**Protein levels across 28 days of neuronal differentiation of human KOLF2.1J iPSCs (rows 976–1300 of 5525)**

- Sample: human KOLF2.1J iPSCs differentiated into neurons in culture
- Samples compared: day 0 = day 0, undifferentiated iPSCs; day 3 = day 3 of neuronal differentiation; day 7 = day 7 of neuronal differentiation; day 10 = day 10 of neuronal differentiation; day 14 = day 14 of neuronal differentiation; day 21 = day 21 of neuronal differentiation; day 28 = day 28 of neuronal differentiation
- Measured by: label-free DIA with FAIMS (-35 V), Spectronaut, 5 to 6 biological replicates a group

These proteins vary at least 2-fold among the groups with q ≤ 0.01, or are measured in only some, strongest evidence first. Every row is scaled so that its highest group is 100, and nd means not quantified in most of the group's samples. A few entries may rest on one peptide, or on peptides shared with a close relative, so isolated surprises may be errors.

Gene	day 0	day 3	day 7	day 10	day 14	day 21	day 28
SUCLA2	26	34	54	72	85	89	100
DIP2B	19	16	45	76	76	88	100
C8orf82	20	24	63	100	98	85	77
UBR5	100	58	35	25	24	24	21
VPS9D1	nd	12	17	29	59	84	100
ZMYM4	93	100	61	42	33	34	22
SUPT16H	82	100	56	35	32	31	29
MAPK10	25	43	71	94	100	98	92
TLN2	26	35	29	58	76	92	100
NOTCH2	6	4	30	48	46	77	100
SEMA6A	100	22	23	19	16	18	22
P4HTM	21	13	20	40	72	100	78
GCLM	100	60	24	23	19	22	29
COL4A1	51	100	2	nd	nd	nd	nd
CCDC137	100	73	39	22	11	5	20
LRIG1	100	43	15	10	15	21	31
IPO11	100	74	29	26	19	20	24
FUT8	20	53	100	79	79	84	82
NAP1L1	100	66	35	28	25	25	24
ARHGAP35	29	34	64	91	91	96	100
NOL11	100	66	43	27	25	27	24
VAMP8	100	16	4	nd	nd	nd	nd
EIF2AK4	100	45	11	14	14	16	15
TOMM34	100	67	24	24	21	23	22
ONECUT3	nd	10	70	92	100	78	55
TOMM40L	14	12	43	63	78	100	79
FZD3	15	44	100	89	86	90	98
KCNQ2	nd	13	64	68	74	95	100
LYAR	100	52	29	17	12	9	15
CRTAC1	nd	nd	nd	11	30	80	100
TOMM70	33	28	55	56	67	81	100
COL18A1	100	51	2	11	nd	nd	nd
RALY	21	48	100	84	88	75	60
UBE2T	100	73	7	8	13	9	16
PFN2	20	34	47	74	91	78	100
CRAT	20	33	83	91	85	91	100
PPIP5K1	16	26	78	72	97	100	94
POLR2A	100	96	71	50	41	37	31
KIF4A	90	100	15	11	9	17	13
ACOT7	26	22	29	50	72	88	100
PYGB	18	22	48	63	75	85	100
APMAP	19	77	100	73	77	67	71
DACH1	nd	19	100	68	60	57	44
TRIM46	18	20	28	62	100	99	94
BHMT	2	11	27	23	58	100	98
SEZ6L2	18	26	78	99	100	92	75
TOE1	95	100	55	23	21	23	23
PAK1	36	27	38	56	68	77	100
STK32C	12	21	29	49	49	72	100
CYP4X1	12	nd	23	36	39	56	100
TRIM28	100	64	43	37	29	26	25
WAPL	93	100	59	37	28	27	23
CSTPP1	22	15	35	53	86	100	93
MICU3	nd	9	56	62	76	99	100
DDX27	100	90	43	25	19	19	17
C2CD4C	32	12	17	40	81	96	100
NDFIP1	46	13	23	68	100	88	69
SNX19	8	10	29	53	43	49	100
SUN2	15	72	100	72	76	85	57
SIRPA/SIRPB1	6	15	11	22	63	96	100
CRELD1	13	36	93	96	100	95	50
MAP2K3	59	100	46	27	21	22	18
NAPA	19	64	79	93	100	88	86
EHMT1	100	87	67	39	34	32	26
ACP2	22	58	80	83	100	90	80
ZEB1	nd	100	47	49	32	22	21
ATAD1	33	32	66	77	92	100	99
CDCA8	100	70	14	11	5	9	15
GTF3C1	87	100	74	44	38	39	24
ARPIN	17	86	55	89	100	79	84
SUN1	25	69	100	50	35	35	23
PPM1L	15	33	100	85	88	79	51
NDC80	100	83	5	nd	nd	nd	nd
VPS11	23	49	63	80	91	100	93
AMDHD2	15	12	25	67	82	80	100
MAPK14	68	100	39	24	16	14	10
PCMT1	20	18	36	76	94	100	97
PPP1R18	18	33	72	100	89	81	78
DLGAP5	100	37	6	3	7	nd	nd
SUPT6H	96	100	70	44	38	30	29
TK1	100	23	3	nd	4	3	nd
PPM1A	34	24	45	67	72	92	100
CLMN	19	100	59	18	12	14	30
EHD3	48	26	16	53	82	92	100
AMPD2	27	18	20	36	49	79	100
RAB19	26	37	67	80	100	94	100
OXSM	17	45	61	87	99	100	92
ELP1	71	100	31	22	19	25	20
TSPAN14	23	51	73	83	89	100	89
CACNA2D2	29	18	16	24	50	94	100
MGME1	100	60	37	26	22	23	21
LSG1	100	51	26	27	25	24	29
RALA	32	26	61	61	72	82	100
CLASP2	20	22	51	86	97	100	97
PPP1R7	28	35	42	71	87	88	100
LINGO1	15	16	29	39	67	100	89
GPSM1	15	23	36	71	90	95	100
DNTTIP2	100	90	52	34	29	28	24
LMO4	100	74	18	25	23	21	20
UTP15	100	79	42	25	21	23	15
TUBB8	7	18	57	37	87	100	46
ZNF624	10	14	29	26	42	39	100
AAK1	21	25	39	67	79	86	100
TERF2IP	18	52	80	100	91	79	69
SCAMP1	55	17	25	38	76	89	100
MYCBP2	24	45	99	95	100	99	99
PLCL2	20	30	79	100	85	71	77
ST8SIA3	14	62	71	53	72	100	90
GABRB3	34	20	18	17	34	60	100
MAP4K5	24	47	58	92	100	90	75
UBA1	30	49	71	96	100	94	87
THY1	40	14	16	25	44	69	100
ABI2	28	26	27	56	86	95	100
NFYB	100	66	31	23	18	10	nd
PCDHB16	13	32	70	66	84	94	100
LY6H	nd	nd	nd	9	29	72	100
ZWILCH	100	79	16	14	15	17	8
RRP15	100	54	32	21	18	9	11
SLC25A14	nd	9	43	47	73	100	98
POLR3D	100	73	25	26	22	19	26
MVB12A	64	100	22	12	12	16	16
RAP2C	23	15	39	52	72	88	100
NAT10	100	80	50	31	27	31	25
ABR	26	74	85	99	100	97	99
ENPP1	100	29	16	10	9	7	nd
RAC1	30	36	61	73	83	85	100
TTC5	29	37	69	89	94	100	97
BCS1L	20	40	87	84	94	100	100
STAT1	100	73	26	20	21	25	25
ZBTB10	45	100	81	44	33	27	12
ACSL4	42	29	100	89	84	92	78
SAP30	100	79	63	35	24	19	17
LANCL3	nd	nd	nd	nd	9	58	100
IWS1	100	73	43	30	20	18	16
CCDC22	29	71	67	95	96	96	100
PLXNA2	nd	27	51	68	91	100	91
ACTL6A	75	100	71	47	32	27	20
LIMA1	25	41	100	59	33	16	11
PTPN5	14	13	34	46	75	89	100
SIPA1L3	21	53	100	95	62	50	41
DCHS1	13	27	70	98	100	97	68
SRC	31	23	44	61	78	98	100
BMPR2	10	7	55	58	79	100	97
KAT7	87	100	84	54	43	36	24
MTG1	5	6	16	17	20	19	100
TRIM25	100	38	6	nd	nd	nd	nd
RPL18	100	77	37	27	24	32	34
ATIC	100	61	28	29	28	26	27
PES1	100	59	37	23	18	17	26
GFPT1	100	55	38	31	25	27	43
ATP6V1C1	23	20	32	46	56	76	100
PLEKHG3	100	44	31	28	15	12	nd
IAH1	11	18	29	57	88	100	77
LASP1	61	14	22	59	82	96	100
EEPD1	35	100	37	26	11	19	22
IMP3	100	89	40	21	26	25	22
INTU	3	15	89	38	68	69	100
WDR13	14	19	55	64	77	83	100
WDR74	100	66	36	22	16	16	16
MTHFD1	100	81	38	35	32	33	35
ALAD	23	27	38	80	100	98	88
ZC3HC1	97	100	78	53	41	38	31
KDM4B	24	100	95	64	52	60	48
PIK3C2B	24	45	63	81	99	100	94
MUC19	100	70	21	11	9	12	8
SPINDOC	100	100	30	27	22	18	13
ACSS2	25	32	47	60	58	82	100
GUK1	13	26	25	65	100	88	89
BOP1	100	74	50	30	27	24	21
PACSIN3	100	35	7	nd	nd	nd	nd
USP31	10	20	26	53	69	100	96
RIOX1	100	77	61	37	28	32	24
ANKMY2	27	19	40	67	84	100	83
TPD52	19	13	38	78	100	97	79
EPCAM	100	5	nd	nd	nd	nd	nd
MAT1A	100	67	31	29	23	20	20
BMS1	100	90	45	26	27	23	15
TTC9B	16	nd	41	84	74	85	100
PHYHIPL	nd	nd	21	43	69	82	100
ACADS	20	70	87	100	92	80	65
BASP1	6	20	52	44	69	74	100
TRIM26	44	100	45	32	32	34	26
RNH1	27	46	60	87	100	97	92
NUP153	100	84	63	38	30	26	22
CDC42BPA	20	40	72	80	80	90	100
SYT13	9	nd	11	38	48	100	75
DYNC1LI2	30	34	76	100	90	85	87
ITGB4	6	41	85	100	nd	nd	nd
PNPO	28	18	28	66	85	100	82
PFKM	23	30	58	70	71	82	100
ARID3B	100	64	71	55	45	37	25
INTS11	79	100	55	34	30	26	17
CACNA1B	nd	9	61	80	100	96	85
VDAC2	25	39	86	80	91	95	100
ABCE1	100	73	32	35	32	33	38
MGAT1	100	45	23	21	17	16	12
FAM124A	100	7	6	nd	nd	nd	nd
RPL7L1	100	75	49	35	30	29	24
CUL5	28	52	72	92	100	95	100
TSEN34	59	100	38	26	26	22	20
TSPAN13	14	57	85	87	99	100	82
ARFIP1	100	56	31	32	22	19	16
YKT6	23	42	71	95	100	97	78
ACTL6B	nd	14	49	62	73	73	100
APP	55	20	63	71	78	90	100
SLC25A22	24	49	100	83	86	90	91
CTDSPL2	78	100	26	14	11	10	nd
PPAT	100	62	29	36	36	39	39
PKDCC	17	98	100	55	41	34	17
SPINT1	100	4	nd	nd	nd	nd	nd
PDLIM4	17	100	28	30	14	12	13
UBE2E1	100	59	31	31	28	30	31
PATZ1	100	87	68	47	38	33	25
FKBP4	100	55	24	34	42	47	53
BPTF	100	71	45	29	21	21	16
TWF1	30	39	65	96	100	91	91
LRFN5	nd	nd	nd	17	42	72	100
KDM1B	18	82	100	60	55	55	48
CHD1	100	99	68	37	26	29	24
TMEM201	24	26	89	85	94	100	93
DNAJB14	13	11	14	43	52	64	100
DPH2	100	52	16	22	25	25	19
TMED8	25	22	21	42	67	89	100
FMNL2	27	80	100	76	72	69	58
VPS26B	23	26	40	66	80	89	100
ASL	23	22	48	52	59	80	100
PTP4A1	8	14	48	51	69	83	100
CCNH	100	59	20	16	10	7	nd
UBR7	69	100	27	25	27	18	16
AEBP2	100	32	7	nd	nd	nd	nd
VPS13C	20	61	87	98	100	88	75
SHTN1	21	19	15	30	47	74	100
ABCF2	100	69	38	33	28	25	24
ZFYVE1	30	43	95	84	97	100	93
SDK1	16	22	100	83	80	66	49
NDUFA12	36	35	94	86	90	93	100
RFC5	100	97	40	30	32	29	22
CARMIL1	100	49	19	14	13	15	15
CSTF3	100	100	45	37	30	25	26
CA14	100	35	27	nd	4	nd	nd
RAB4B	17	60	89	82	85	93	100
TIMELESS	77	100	15	11	nd	7	nd
CCDC71L	57	91	100	67	53	31	18
RCC1	100	68	52	38	32	31	33
INTS13	100	99	79	53	45	36	23
RBPJ	91	100	60	30	19	29	31
KLC1	16	28	76	100	99	99	87
SLC30A9	26	39	78	79	95	100	91
SBF2	20	18	35	74	100	99	95
UTP18	100	71	46	20	16	16	26
RPLP1	100	68	24	23	18	18	16
UTP20	100	75	45	29	29	29	22
MMP16	23	17	48	71	79	73	100
PRUNE1	25	26	36	54	72	84	100
MAPK8IP3	12	42	84	86	93	89	100
NOB1	100	78	29	19	20	18	19
NME3	46	31	85	82	98	100	94
ZBTB33	68	100	43	20	12	nd	11
PARD6A	19	11	65	97	100	76	54
NECTIN1	58	18	13	23	40	67	100
THOC1	93	100	82	51	45	37	25
LARP4	100	38	16	12	9	10	7
TBCK	30	28	54	80	95	100	93
GPR50	8	32	nd	nd	17	58	100
SYT5	nd	nd	72	22	59	85	100
KDM3B	32	32	41	62	76	91	100
SESN2	20	25	54	89	100	51	77
DMTN	nd	nd	nd	16	38	70	100
EEF2	100	56	34	35	34	32	34
NAA50	100	64	31	38	35	35	37
RALGAPA1	26	34	47	64	75	92	100
ARL4C	nd	13	38	67	70	89	100
CABLES2	22	36	48	68	80	92	100
PACSIN2	55	33	32	55	72	76	100
VANGL2	27	39	73	66	80	96	100
PPP1R17	15	53	100	73	31	16	nd
ATP9A	13	6	27	38	62	100	98
IGSF8	62	26	89	76	93	92	100
GALM	100	87	52	44	29	21	12
ARK2N	100	89	36	35	25	26	19
MLYCD	25	40	56	71	82	100	96
ME1	24	13	9	15	33	51	100
WDR36	100	62	38	25	23	27	18
FAM169A	32	16	24	46	70	89	100
MZT2A	100	86	62	42	37	26	10
MTCH2	27	45	75	75	83	100	95
L3MBTL2	81	100	51	30	27	22	16
TONSL	100	61	23	11	10	14	nd
PUS7L	100	56	13	16	17	12	nd
SENP7	11	54	100	70	60	48	31
UTP4	100	71	40	34	27	24	12
DDX56	100	87	58	38	29	26	25
TAPT1	16	23	94	86	84	100	80
CAMK4	16	46	55	69	67	75	100
PTGFRN	30	100	100	81	81	70	66
ACVR1B	14	16	38	45	60	76	100
ZC3H15	100	65	15	16	8	nd	6
PMAIP1	100	7	nd	nd	nd	nd	nd
PLA2G15	24	23	27	61	83	100	93
NSUN5	100	86	56	44	37	32	34
SIRT1	100	82	46	42	33	25	15
WDFY3	24	47	87	100	92	84	80
WDR55	100	90	76	46	38	32	27
UTP6	100	75	47	22	19	22	15
ARMCX1	70	23	73	80	91	100	95
EXOSC8	90	100	62	49	39	30	31
RYR1	12	18	79	91	79	64	100
MARK4	18	19	32	64	96	94	100
GBA1	28	54	100	82	80	80	68
EHMT2	100	95	57	31	31	31	23
RMC1	18	42	64	79	94	100	92
PAICS	100	58	26	26	22	18	19
LIG4	20	94	100	90	68	57	48
THEM4	25	56	65	100	97	90	83
EXOC8	29	37	66	79	83	93	100
GNL1	52	28	32	50	64	79	100
ROGDI	17	20	30	50	60	93	100
RAPGEF4	nd	nd	nd	22	52	87	100
UTP3	100	63	16	6	15	5	9
GRIK2	nd	14	79	77	100	95	94
DNER	nd	nd	19	34	49	79	100
C11orf98	100	61	52	39	28	18	19
SCN3B	nd	nd	nd	11	35	32	100
ZMYM2	100	93	87	54	48	41	27
RNF213	100	57	20	16	14	15	15